# Gill proteome of Mozambique tilapia in freshwater and after acclimation to 75, 85 and 105 g/kg salinity

Mozambique tilapia are euryhaline fish that tolerate water far saltier than seawater, which is about 35 g/kg. Fish were moved from freshwater to 75, 85 or 105 g/kg salinity and compared with freshwater fish handled in parallel. The gill epithelium is the main site of ion regulation: in salt water, mitochondria-rich ionocytes secrete sodium and chloride, driven by Na+/K+-ATPase. Proteins were identified against the Nile tilapia reference sequences and quantified by spectral counting.

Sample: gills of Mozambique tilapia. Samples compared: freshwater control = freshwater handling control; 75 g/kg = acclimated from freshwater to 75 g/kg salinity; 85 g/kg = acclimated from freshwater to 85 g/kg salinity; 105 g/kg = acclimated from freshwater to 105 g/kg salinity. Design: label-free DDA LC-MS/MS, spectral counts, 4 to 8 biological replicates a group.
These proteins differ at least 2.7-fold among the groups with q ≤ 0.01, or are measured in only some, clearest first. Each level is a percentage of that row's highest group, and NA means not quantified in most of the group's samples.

  XP_005461636.1 NAD(P) transhydrogenase, mitochondrial — freshwater control = 8, 75 g/kg = 100, 85 g/kg = 76, 105 g/kg = 77
  XP_003441865.1 voltage-dependent anion-selective channel protein 2 — freshwater control = 9, 75 g/kg = 100, 85 g/kg = 59, 105 g/kg = 76
  XP_003455932.1 NADH-ubiquinone oxidoreductase 75 kDa subunit, mitochondrial — freshwater control = 11, 75 g/kg = 98, 85 g/kg = 62, 105 g/kg = 100
  XP_003444080.1 protein NDRG1 isoform X1 — freshwater control = 100, 75 g/kg = 15, 85 g/kg = 14, 105 g/kg = 9
  XP_003438945.1 citrate synthase, mitochondrial — freshwater control = 23, 75 g/kg = 100, 85 g/kg = 84, 105 g/kg = 100
  XP_005460136.2 2-oxoglutarate dehydrogenase, mitochondrial — freshwater control = 17, 75 g/kg = 100, 85 g/kg = 73, 105 g/kg = 76
  XP_003442910.1 glycogen phosphorylase, liver form — freshwater control = 19, 75 g/kg = 100, 85 g/kg = 50, 105 g/kg = 53
  XP_003459471.1 stress-70 protein, mitochondrial — freshwater control = 22, 75 g/kg = 58, 85 g/kg = 66, 105 g/kg = 100
  XP_003442303.1 aspartate aminotransferase, mitochondrial — freshwater control = 27, 75 g/kg = 97, 85 g/kg = 79, 105 g/kg = 100
  XP_003442717.1 cytochrome b-c1 complex subunit 1, mitochondrial — freshwater control = 23, 75 g/kg = 81, 85 g/kg = 71, 105 g/kg = 100
  XP_003449855.1 acetyl-CoA acetyltransferase, mitochondrial — freshwater control = 16, 75 g/kg = 100, 85 g/kg = 60, 105 g/kg = 77
  XP_003443735.1 succinate dehydrogenase [ubiquinone] flavoprotein subunit, mitochondrial — freshwater control = 14, 75 g/kg = 100, 85 g/kg = 42, 105 g/kg = 91
  XP_003443909.1 sulfide:quinone oxidoreductase, mitochondrial — freshwater control = 18, 75 g/kg = 100, 85 g/kg = 57, 105 g/kg = 62
  NP_001266612.1 myoglobin — freshwater control = 29, 75 g/kg = 100, 85 g/kg = 78, 105 g/kg = 93
  XP_003456322.1 60 kDa heat shock protein, mitochondrial — freshwater control = 26, 75 g/kg = 72, 85 g/kg = 77, 105 g/kg = 100
  XP_003450710.1 sodium/potassium-transporting ATPase subunit alpha-3 isoform X1 — freshwater control = 9, 75 g/kg = 93, 85 g/kg = 100, 105 g/kg = 75
  XP_003451499.1 phosphoglycerate kinase 1 — freshwater control = 36, 75 g/kg = 81, 85 g/kg = 77, 105 g/kg = 100
  XP_003451083.1 3-ketoacyl-CoA thiolase, mitochondrial — freshwater control = 20, 75 g/kg = 100, 85 g/kg = 43, 105 g/kg = 61
  XP_019206973.1 sodium/potassium-transporting ATPase subunit alpha-1 isoform X2 — freshwater control = 100, 75 g/kg = 31, 85 g/kg = 34, 105 g/kg = 18
  XP_003446303.1 trifunctional enzyme subunit beta, mitochondrial — freshwater control = 22, 75 g/kg = 73, 85 g/kg = 64, 105 g/kg = 100
  XP_003437702.2 pyruvate kinase PKM isoform X1 — freshwater control = 26, 75 g/kg = 76, 85 g/kg = 76, 105 g/kg = 100
  XP_003442945.1 trifunctional enzyme subunit alpha, mitochondrial — freshwater control = 27, 75 g/kg = 73, 85 g/kg = 81, 105 g/kg = 100
  XP_003438780.1 cytochrome b-c1 complex subunit 2, mitochondrial isoform X2 — freshwater control = 25, 75 g/kg = 80, 85 g/kg = 68, 105 g/kg = 100
  XP_003455220.1 ATP synthase subunit O, mitochondrial — freshwater control = 31, 75 g/kg = 80, 85 g/kg = 95, 105 g/kg = 100
  XP_019220227.1 uncharacterized protein LOC100699110 isoform X1 — freshwater control = 100, 75 g/kg = NA, 85 g/kg = 21, 105 g/kg = NA
  XP_003446212.1 aldehyde dehydrogenase, mitochondrial — freshwater control = 23, 75 g/kg = 100, 85 g/kg = 42, 105 g/kg = 41
  XP_003458925.1 very long-chain specific acyl-CoA dehydrogenase, mitochondrial — freshwater control = 22, 75 g/kg = 63, 85 g/kg = 85, 105 g/kg = 100
  XP_019204553.1 collagen alpha-1(XII) chain isoform X2 — freshwater control = 100, 75 g/kg = 86, 85 g/kg = 26, 105 g/kg = 18
  XP_003446128.1 succinyl-CoA:3-ketoacid coenzyme A transferase 1, mitochondrial — freshwater control = 27, 75 g/kg = 100, 85 g/kg = 61, 105 g/kg = 65
  XP_003446886.1 pyruvate dehydrogenase E1 component subunit alpha, mitochondrial — freshwater control = 23, 75 g/kg = 75, 85 g/kg = 64, 105 g/kg = 100
  XP_003453824.1 keratin, type I cytoskeletal 20 — freshwater control = 100, 75 g/kg = NA, 85 g/kg = 42, 105 g/kg = 37
  XP_003440692.1 heat shock protein HSP 90-alpha — freshwater control = 100, 75 g/kg = 34, 85 g/kg = 39, 105 g/kg = 38
  XP_003438251.1 calcium-binding mitochondrial carrier protein Aralar1 isoform X1 — freshwater control = 20, 75 g/kg = 100, 85 g/kg = 42, 105 g/kg = 80
  XP_003454252.1 succinate--CoA ligase — freshwater control = 35, 75 g/kg = 75, 85 g/kg = 72, 105 g/kg = 100
  NP_001269818.1 collagen alpha-1(I) chain-like precursor — freshwater control = 100, 75 g/kg = 49, 85 g/kg = 31, 105 g/kg = 23
  XP_013124055.1 von Willebrand factor isoform X1 — freshwater control = 100, 75 g/kg = 42, 85 g/kg = 37, 105 g/kg = 27
  XP_003459757.1 glycogen phosphorylase, muscle form — freshwater control = 25, 75 g/kg = 100, 85 g/kg = 51, 105 g/kg = 58
  XP_013121478.1 MICOS complex subunit MIC60 isoform X3 — freshwater control = NA, 75 g/kg = 100, 85 g/kg = 32, 105 g/kg = 77
  XP_003453008.1 NADP-dependent malic enzyme, mitochondrial — freshwater control = NA, 75 g/kg = 100, 85 g/kg = 26, 105 g/kg = 44
  XP_003439886.2 fumarate hydratase, mitochondrial — freshwater control = 30, 75 g/kg = 74, 85 g/kg = 77, 105 g/kg = 100
  XP_003458996.1 ceruloplasmin — freshwater control = 54, 75 g/kg = 100, 85 g/kg = 83, 105 g/kg = 28
  NP_001266373.1 collagen alpha-1(I) chain precursor — freshwater control = 100, 75 g/kg = 73, 85 g/kg = 39, 105 g/kg = 37

Enzymes of the citric acid cycle, respiratory chain and fatty acid oxidation are lower in freshwater gills than at any of the three salinities, as expected from more or larger mitochondria-rich ionocytes in salt water. Two Na+/K+-ATPase alpha subunits behave oppositely: the alpha-1 isoform peaks in freshwater, and the alpha-3 isoform is higher at all three salinities.